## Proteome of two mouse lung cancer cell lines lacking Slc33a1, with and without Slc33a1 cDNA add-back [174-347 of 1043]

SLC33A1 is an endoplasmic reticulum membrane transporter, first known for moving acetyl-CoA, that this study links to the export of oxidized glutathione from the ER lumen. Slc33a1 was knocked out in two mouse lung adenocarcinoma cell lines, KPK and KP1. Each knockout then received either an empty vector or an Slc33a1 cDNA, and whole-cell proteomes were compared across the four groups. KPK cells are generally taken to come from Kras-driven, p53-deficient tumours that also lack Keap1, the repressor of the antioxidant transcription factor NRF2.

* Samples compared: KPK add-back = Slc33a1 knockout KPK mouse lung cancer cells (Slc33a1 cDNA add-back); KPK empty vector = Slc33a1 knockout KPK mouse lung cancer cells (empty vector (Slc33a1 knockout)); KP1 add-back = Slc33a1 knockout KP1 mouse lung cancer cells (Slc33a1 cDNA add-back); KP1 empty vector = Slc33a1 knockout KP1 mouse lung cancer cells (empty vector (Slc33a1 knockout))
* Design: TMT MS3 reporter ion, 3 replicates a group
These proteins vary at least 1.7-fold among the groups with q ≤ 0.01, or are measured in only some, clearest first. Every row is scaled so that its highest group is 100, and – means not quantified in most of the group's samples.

* Gart | KPK add-back = 86, KPK empty vector = 100, KP1 add-back = 39, KP1 empty vector = 37
* Banf1 | KPK add-back = 100, KPK empty vector = 85, KP1 add-back = 34, KP1 empty vector = 40
* Gpi | KPK add-back = 100, KPK empty vector = 90, KP1 add-back = 33, KP1 empty vector = 33
* Ppp6r3 | KPK add-back = 90, KPK empty vector = 100, KP1 add-back = 43, KP1 empty vector = 36
* Mlkl | KPK add-back = 96, KPK empty vector = 100, KP1 add-back = 31, KP1 empty vector = 41
* Anxa7 | KPK add-back = 100, KPK empty vector = 96, KP1 add-back = 29, KP1 empty vector = 35
* Dnajc16 | KPK add-back = 58, KPK empty vector = 35, KP1 add-back = 100, KP1 empty vector = 84
* Raly | KPK add-back = 31, KPK empty vector = 23, KP1 add-back = 100, KP1 empty vector = 70
* Tes | KPK add-back = 97, KPK empty vector = 100, KP1 add-back = 38, KP1 empty vector = 37
* Sparc | KPK add-back = 33, KPK empty vector = 72, KP1 add-back = 100, KP1 empty vector = 93
* Prune1 | KPK add-back = 100, KPK empty vector = 100, KP1 add-back = 39, KP1 empty vector = 39
* Lama5 | KPK add-back = 34, KPK empty vector = 100, KP1 add-back = 36, KP1 empty vector = 41
* Hnrnpc | KPK add-back = 33, KPK empty vector = 24, KP1 add-back = 100, KP1 empty vector = 66
* Prep | KPK add-back = 81, KPK empty vector = 100, KP1 add-back = 35, KP1 empty vector = 39
* Cmpk1 | KPK add-back = 100, KPK empty vector = 82, KP1 add-back = 37, KP1 empty vector = 41
* Pgm2 | KPK add-back = 93, KPK empty vector = 100, KP1 add-back = 54, KP1 empty vector = 32
* Btaf1 | KPK add-back = 98, KPK empty vector = 100, KP1 add-back = 40, KP1 empty vector = 43
* Slk | KPK add-back = 100, KPK empty vector = 95, KP1 add-back = 40, KP1 empty vector = 38
* Scyl2 | KPK add-back = 88, KPK empty vector = 100, KP1 add-back = 43, KP1 empty vector = 32
* Mif | KPK add-back = 70, KPK empty vector = 100, KP1 add-back = 27, KP1 empty vector = 39
* Apbb2 | KPK add-back = 60, KPK empty vector = 38, KP1 add-back = 100, KP1 empty vector = 85
* Slc39a14 | KPK add-back = 49, KPK empty vector = 29, KP1 add-back = 69, KP1 empty vector = 100
* Ehd1 | KPK add-back = 98, KPK empty vector = 100, KP1 add-back = 45, KP1 empty vector = 46
* Vcl | KPK add-back = 100, KPK empty vector = 94, KP1 add-back = 37, KP1 empty vector = 37
* Acaa2 | KPK add-back = 55, KPK empty vector = 42, KP1 add-back = 91, KP1 empty vector = 100
* Parm1 | KPK add-back = 58, KPK empty vector = 100, KP1 add-back = 34, KP1 empty vector = 65
* Sqle | KPK add-back = 61, KPK empty vector = 37, KP1 add-back = 100, KP1 empty vector = 96
* Dhfr | KPK add-back = 100, KPK empty vector = 94, KP1 add-back = 37, KP1 empty vector = 35
* Tgfb1 | KPK add-back = 63, KPK empty vector = 39, KP1 add-back = 91, KP1 empty vector = 100
* Iah1 | KPK add-back = 64, KPK empty vector = 100, KP1 add-back = 32, KP1 empty vector = 44
* Ddx19a | KPK add-back = 91, KPK empty vector = 100, KP1 add-back = 44, KP1 empty vector = 40
* Acp2 | KPK add-back = 47, KPK empty vector = 34, KP1 add-back = 100, KP1 empty vector = 90
* Bin1 | KPK add-back = 100, KPK empty vector = 95, KP1 add-back = 35, KP1 empty vector = 31
* Ak4 | KPK add-back = 68, KPK empty vector = 39, KP1 add-back = 100, KP1 empty vector = 94
* Mthfd2 | KPK add-back = 51, KPK empty vector = 100, KP1 add-back = 40, KP1 empty vector = 60
* Rnpep | KPK add-back = 75, KPK empty vector = 100, KP1 add-back = 36, KP1 empty vector = 34
* Pofut1 | KPK add-back = 54, KPK empty vector = 36, KP1 add-back = 100, KP1 empty vector = 99
* Arl6ip4 | KPK add-back = 40, KPK empty vector = 38, KP1 add-back = 100, KP1 empty vector = 83
* Gss | KPK add-back = 90, KPK empty vector = 100, KP1 add-back = 32, KP1 empty vector = 40
* Slc1a4 | KPK add-back = 55, KPK empty vector = 100, KP1 add-back = 36, KP1 empty vector = 48
* Capn1 | KPK add-back = 91, KPK empty vector = 100, KP1 add-back = 41, KP1 empty vector = 41
* Plpp3 | KPK add-back = 38, KPK empty vector = 30, KP1 add-back = 67, KP1 empty vector = 100
* Kdsr | KPK add-back = 46, KPK empty vector = 41, KP1 add-back = 100, KP1 empty vector = 94
* H4c1 | KPK add-back = 48, KPK empty vector = 100, KP1 add-back = 39, KP1 empty vector = 35
* Gstp1 | KPK add-back = 78, KPK empty vector = 100, KP1 add-back = 33, KP1 empty vector = 40
* Tbcd | KPK add-back = 83, KPK empty vector = 100, KP1 add-back = 38, KP1 empty vector = 34
* Shc1 | KPK add-back = 82, KPK empty vector = 100, KP1 add-back = 40, KP1 empty vector = 48
* Capg | KPK add-back = 100, KPK empty vector = 74, KP1 add-back = 37, KP1 empty vector = 32
* Add3 | KPK add-back = 33, KPK empty vector = 42, KP1 add-back = 86, KP1 empty vector = 100
* Tmcc3 | KPK add-back = 31, KPK empty vector = 28, KP1 add-back = 100, KP1 empty vector = 92
* Mageh1 | KPK add-back = 100, KPK empty vector = 71, KP1 add-back = 35, KP1 empty vector = 27
* Hgh1 | KPK add-back = 94, KPK empty vector = 100, KP1 add-back = 37, KP1 empty vector = 35
* Dnajc9 | KPK add-back = 100, KPK empty vector = 68, KP1 add-back = 31, KP1 empty vector = 42
* Adss2 | KPK add-back = 100, KPK empty vector = 98, KP1 add-back = 41, KP1 empty vector = 40
* Aqp5 | KPK add-back = 60, KPK empty vector = 33, KP1 add-back = 87, KP1 empty vector = 100
* Aip | KPK add-back = 96, KPK empty vector = 100, KP1 add-back = 38, KP1 empty vector = 36
* Spart | KPK add-back = 94, KPK empty vector = 100, KP1 add-back = 46, KP1 empty vector = 39
* Mthfd1 | KPK add-back = 100, KPK empty vector = 97, KP1 add-back = 48, KP1 empty vector = 42
* Mon2 | KPK add-back = 93, KPK empty vector = 100, KP1 add-back = 42, KP1 empty vector = 34
* Prpsap1 | KPK add-back = 100, KPK empty vector = 97, KP1 add-back = 43, KP1 empty vector = 41
* Clca3a1 | KPK add-back = 38, KPK empty vector = 47, KP1 add-back = 93, KP1 empty vector = 100
* S100a13 | KPK add-back = 100, KPK empty vector = 62, KP1 add-back = 34, KP1 empty vector = 44
* Col5a1 | KPK add-back = 28, KPK empty vector = 91, KP1 add-back = 88, KP1 empty vector = 100
* Gm2a | KPK add-back = 100, KPK empty vector = 76, KP1 add-back = 41, KP1 empty vector = 33
* Map2k3 | KPK add-back = 100, KPK empty vector = 90, KP1 add-back = 51, KP1 empty vector = 40
* Rrm2 | KPK add-back = 100, KPK empty vector = 99, KP1 add-back = 41, KP1 empty vector = 36
* Por | KPK add-back = 52, KPK empty vector = 45, KP1 add-back = 100, KP1 empty vector = 96
* Cpne8 | KPK add-back = 70, KPK empty vector = 36, KP1 add-back = 99, KP1 empty vector = 100
* Dnajc10 | KPK add-back = 46, KPK empty vector = 41, KP1 add-back = 100, KP1 empty vector = 96
* Sae1 | KPK add-back = 100, KPK empty vector = 99, KP1 add-back = 39, KP1 empty vector = 41
* Fto | KPK add-back = 100, KPK empty vector = 80, KP1 add-back = 46, KP1 empty vector = 34
* Cnp | KPK add-back = 50, KPK empty vector = 34, KP1 add-back = 100, KP1 empty vector = 87
* S100a11 | KPK add-back = 86, KPK empty vector = 100, KP1 add-back = 33, KP1 empty vector = 40
* Pls1 | KPK add-back = 100, KPK empty vector = 96, KP1 add-back = 33, KP1 empty vector = 51
* Tuba1c | KPK add-back = 100, KPK empty vector = 100, KP1 add-back = 40, KP1 empty vector = 43
* Tjp2 | KPK add-back = 100, KPK empty vector = 84, KP1 add-back = 48, KP1 empty vector = 43
* Cyp51a1 | KPK add-back = 53, KPK empty vector = 43, KP1 add-back = 100, KP1 empty vector = 81
* Fnta | KPK add-back = 73, KPK empty vector = 100, KP1 add-back = 32, KP1 empty vector = 33
* Ccnd1 | KPK add-back = 100, KPK empty vector = 60, KP1 add-back = 38, KP1 empty vector = 31
* Pcmt1 | KPK add-back = 81, KPK empty vector = 100, KP1 add-back = 42, KP1 empty vector = 44
* Pebp1 | KPK add-back = 82, KPK empty vector = 100, KP1 add-back = 33, KP1 empty vector = 36
* Sfr1 | KPK add-back = 100, KPK empty vector = 62, KP1 add-back = 44, KP1 empty vector = 30
* Pkm | KPK add-back = 100, KPK empty vector = 89, KP1 add-back = 44, KP1 empty vector = 42
* Ldha | KPK add-back = 100, KPK empty vector = 69, KP1 add-back = 42, KP1 empty vector = 40
* Cnnm4 | KPK add-back = 47, KPK empty vector = 38, KP1 add-back = 100, KP1 empty vector = 77
* Ube2v2 | KPK add-back = 96, KPK empty vector = 100, KP1 add-back = 45, KP1 empty vector = 42
* Acsf2 | KPK add-back = 59, KPK empty vector = 45, KP1 add-back = 100, KP1 empty vector = 86
* Zdhhc20 | KPK add-back = 67, KPK empty vector = 32, KP1 add-back = 81, KP1 empty vector = 100
* Ppp1r10 | KPK add-back = 51, KPK empty vector = 45, KP1 add-back = 100, KP1 empty vector = 98
* Far1 | KPK add-back = 80, KPK empty vector = 44, KP1 add-back = 100, KP1 empty vector = 99
* Mdh1 | KPK add-back = 80, KPK empty vector = 100, KP1 add-back = 34, KP1 empty vector = 36
* Ptges3 | KPK add-back = 88, KPK empty vector = 100, KP1 add-back = 38, KP1 empty vector = 40
* Carnmt1 | KPK add-back = 100, KPK empty vector = 75, KP1 add-back = 42, KP1 empty vector = 29
* Dpysl3 | KPK add-back = 41, KPK empty vector = 100, KP1 add-back = 85, KP1 empty vector = 90
* Dhrs7 | KPK add-back = 44, KPK empty vector = 100, KP1 add-back = 58, KP1 empty vector = 75
* Fbxo6 | KPK add-back = 100, KPK empty vector = 82, KP1 add-back = 30, KP1 empty vector = 31
* Actr1a | KPK add-back = 98, KPK empty vector = 100, KP1 add-back = 55, KP1 empty vector = 41
* Ubr4 | KPK add-back = 91, KPK empty vector = 100, KP1 add-back = 48, KP1 empty vector = 42
* Aldh16a1 | KPK add-back = 100, KPK empty vector = 91, KP1 add-back = 52, KP1 empty vector = 36
* Lars1 | KPK add-back = 60, KPK empty vector = 100, KP1 add-back = 45, KP1 empty vector = 44
* Cdh13 | KPK add-back = 60, KPK empty vector = 34, KP1 add-back = 99, KP1 empty vector = 100
* B3galt6 | KPK add-back = 39, KPK empty vector = 38, KP1 add-back = 90, KP1 empty vector = 100
* Zpr1 | KPK add-back = 91, KPK empty vector = 100, KP1 add-back = 35, KP1 empty vector = 40
* Aldh18a1 | KPK add-back = 45, KPK empty vector = 100, KP1 add-back = 33, KP1 empty vector = 47
* Sra1 | KPK add-back = 79, KPK empty vector = 100, KP1 add-back = 37, KP1 empty vector = 35
* P3h4 | KPK add-back = 100, KPK empty vector = 52, KP1 add-back = 74, KP1 empty vector = 41
* Pfas | KPK add-back = 96, KPK empty vector = 100, KP1 add-back = 39, KP1 empty vector = 39
* Hip1 | KPK add-back = 39, KPK empty vector = 36, KP1 add-back = 100, KP1 empty vector = 85
* Adipor1 | KPK add-back = 58, KPK empty vector = 33, KP1 add-back = 80, KP1 empty vector = 100
* Itgav | KPK add-back = 47, KPK empty vector = 40, KP1 add-back = 100, KP1 empty vector = 97
* Marcks | KPK add-back = 39, KPK empty vector = 47, KP1 add-back = 84, KP1 empty vector = 100
* Adh5 | KPK add-back = 89, KPK empty vector = 100, KP1 add-back = 38, KP1 empty vector = 36
* Uba2 | KPK add-back = 100, KPK empty vector = 95, KP1 add-back = 40, KP1 empty vector = 39
* Smyd5 | KPK add-back = 87, KPK empty vector = 100, KP1 add-back = 37, KP1 empty vector = 38
* Ogdhl | KPK add-back = 80, KPK empty vector = 45, KP1 add-back = 97, KP1 empty vector = 100
* Gnb2 | KPK add-back = 46, KPK empty vector = 53, KP1 add-back = 90, KP1 empty vector = 100
* Eef1g | KPK add-back = 100, KPK empty vector = 99, KP1 add-back = 54, KP1 empty vector = 47
* Chmp2a | KPK add-back = 98, KPK empty vector = 100, KP1 add-back = 52, KP1 empty vector = 43
* Palm | KPK add-back = 40, KPK empty vector = 37, KP1 add-back = 92, KP1 empty vector = 100
* Znf330 | KPK add-back = 74, KPK empty vector = 100, KP1 add-back = 40, KP1 empty vector = 58
* Thbd | KPK add-back = 46, KPK empty vector = 100, KP1 add-back = 35, KP1 empty vector = 44
* Tmlhe | KPK add-back = 35, KPK empty vector = 45, KP1 add-back = 100, KP1 empty vector = 95
* Gm27029 | KPK add-back = 96, KPK empty vector = 100, KP1 add-back = 44, KP1 empty vector = 36
* Ankle2 | KPK add-back = 48, KPK empty vector = 58, KP1 add-back = 100, KP1 empty vector = 94
* Mt2 | KPK add-back = 100, KPK empty vector = 29, KP1 add-back = 40, KP1 empty vector = 79
* Aldh3a2 | KPK add-back = 74, KPK empty vector = 100, KP1 add-back = 45, KP1 empty vector = 54
* Gnas | KPK add-back = 48, KPK empty vector = 50, KP1 add-back = 89, KP1 empty vector = 100
* Ern1 | KPK add-back = 31, KPK empty vector = 81, KP1 add-back = 86, KP1 empty vector = 100
* Scrib | KPK add-back = 60, KPK empty vector = 40, KP1 add-back = 100, KP1 empty vector = 89
* F2r | KPK add-back = 67, KPK empty vector = 35, KP1 add-back = 100, KP1 empty vector = 88
* Itga3 | KPK add-back = 53, KPK empty vector = 36, KP1 add-back = 100, KP1 empty vector = 76
* Jup | KPK add-back = 59, KPK empty vector = 41, KP1 add-back = 100, KP1 empty vector = 86
* Cwf19l1 | KPK add-back = 100, KPK empty vector = 95, KP1 add-back = 47, KP1 empty vector = 46
* Eno1 | KPK add-back = 100, KPK empty vector = 83, KP1 add-back = 41, KP1 empty vector = 40
* Wdr18 | KPK add-back = 67, KPK empty vector = 44, KP1 add-back = 100, KP1 empty vector = 88
* Ube2d2 | KPK add-back = 100, KPK empty vector = 90, KP1 add-back = 46, KP1 empty vector = 39
* Pgm1 | KPK add-back = 100, KPK empty vector = 86, KP1 add-back = 41, KP1 empty vector = 37
* Cfl1 | KPK add-back = 95, KPK empty vector = 100, KP1 add-back = 44, KP1 empty vector = 46
* Ccs | KPK add-back = 100, KPK empty vector = 99, KP1 add-back = 37, KP1 empty vector = 37
* Erp29 | KPK add-back = 37, KPK empty vector = 40, KP1 add-back = 82, KP1 empty vector = 100
* Sod1 | KPK add-back = 91, KPK empty vector = 100, KP1 add-back = 35, KP1 empty vector = 37
* Alcam | KPK add-back = 57, KPK empty vector = 35, KP1 add-back = 97, KP1 empty vector = 100
* Gdi2 | KPK add-back = 92, KPK empty vector = 100, KP1 add-back = 46, KP1 empty vector = 47
* Adam17 | KPK add-back = 82, KPK empty vector = 46, KP1 add-back = 100, KP1 empty vector = 94
* Msto1 | KPK add-back = 68, KPK empty vector = 100, KP1 add-back = 44, KP1 empty vector = 42
* Umps | KPK add-back = 88, KPK empty vector = 100, KP1 add-back = 39, KP1 empty vector = 46
* Ctps1 | KPK add-back = 100, KPK empty vector = 86, KP1 add-back = 49, KP1 empty vector = 44
* Mat2a | KPK add-back = 100, KPK empty vector = 95, KP1 add-back = 49, KP1 empty vector = 42
* Srm | KPK add-back = 85, KPK empty vector = 100, KP1 add-back = 47, KP1 empty vector = 46
* Adgre5 | KPK add-back = 100, KPK empty vector = 89, KP1 add-back = 39, KP1 empty vector = 47
* Pdk3 | KPK add-back = 52, KPK empty vector = 35, KP1 add-back = 100, KP1 empty vector = 72
* Nfkb2 | KPK add-back = 100, KPK empty vector = 83, KP1 add-back = 47, KP1 empty vector = 42
* Lta4h | KPK add-back = 100, KPK empty vector = 76, KP1 add-back = 36, KP1 empty vector = 38
* Rin1 | KPK add-back = 89, KPK empty vector = 100, KP1 add-back = 31, KP1 empty vector = 28
* Papss1 | KPK add-back = 100, KPK empty vector = 99, KP1 add-back = 43, KP1 empty vector = 43
* Ide | KPK add-back = 97, KPK empty vector = 100, KP1 add-back = 48, KP1 empty vector = 54
* Ehd2 | KPK add-back = 70, KPK empty vector = 49, KP1 add-back = 100, KP1 empty vector = 85
* Ppp6c | KPK add-back = 100, KPK empty vector = 90, KP1 add-back = 38, KP1 empty vector = 40
* Otulin | KPK add-back = 100, KPK empty vector = 92, KP1 add-back = 41, KP1 empty vector = 50
* Hspbp1 | KPK add-back = 100, KPK empty vector = 95, KP1 add-back = 37, KP1 empty vector = 38
* Hars1 | KPK add-back = 85, KPK empty vector = 100, KP1 add-back = 41, KP1 empty vector = 38
* Tubb6 | KPK add-back = 84, KPK empty vector = 100, KP1 add-back = 48, KP1 empty vector = 46
* Naglu | KPK add-back = 46, KPK empty vector = 43, KP1 add-back = 78, KP1 empty vector = 100
* Tbcb | KPK add-back = 82, KPK empty vector = 100, KP1 add-back = 44, KP1 empty vector = 37
* Ahcy | KPK add-back = 100, KPK empty vector = 76, KP1 add-back = 54, KP1 empty vector = 43
* Ermp1 | KPK add-back = 67, KPK empty vector = 100, KP1 add-back = 42, KP1 empty vector = 42
* Utp6 | KPK add-back = 56, KPK empty vector = 40, KP1 add-back = 95, KP1 empty vector = 100
* Ubxn1 | KPK add-back = 100, KPK empty vector = 94, KP1 add-back = 48, KP1 empty vector = 46
* Thoc5 | KPK add-back = 63, KPK empty vector = 38, KP1 add-back = 100, KP1 empty vector = 80
* Clu | KPK add-back = 100, KPK empty vector = 47, KP1 add-back = 72, KP1 empty vector = 47
* Impdh1 | KPK add-back = 92, KPK empty vector = 100, KP1 add-back = 41, KP1 empty vector = 41
* Thrap3 | KPK add-back = 50, KPK empty vector = 34, KP1 add-back = 100, KP1 empty vector = 89
* Pfkm | KPK add-back = 100, KPK empty vector = 80, KP1 add-back = 43, KP1 empty vector = 33
* Chordc1 | KPK add-back = 100, KPK empty vector = 81, KP1 add-back = 39, KP1 empty vector = 41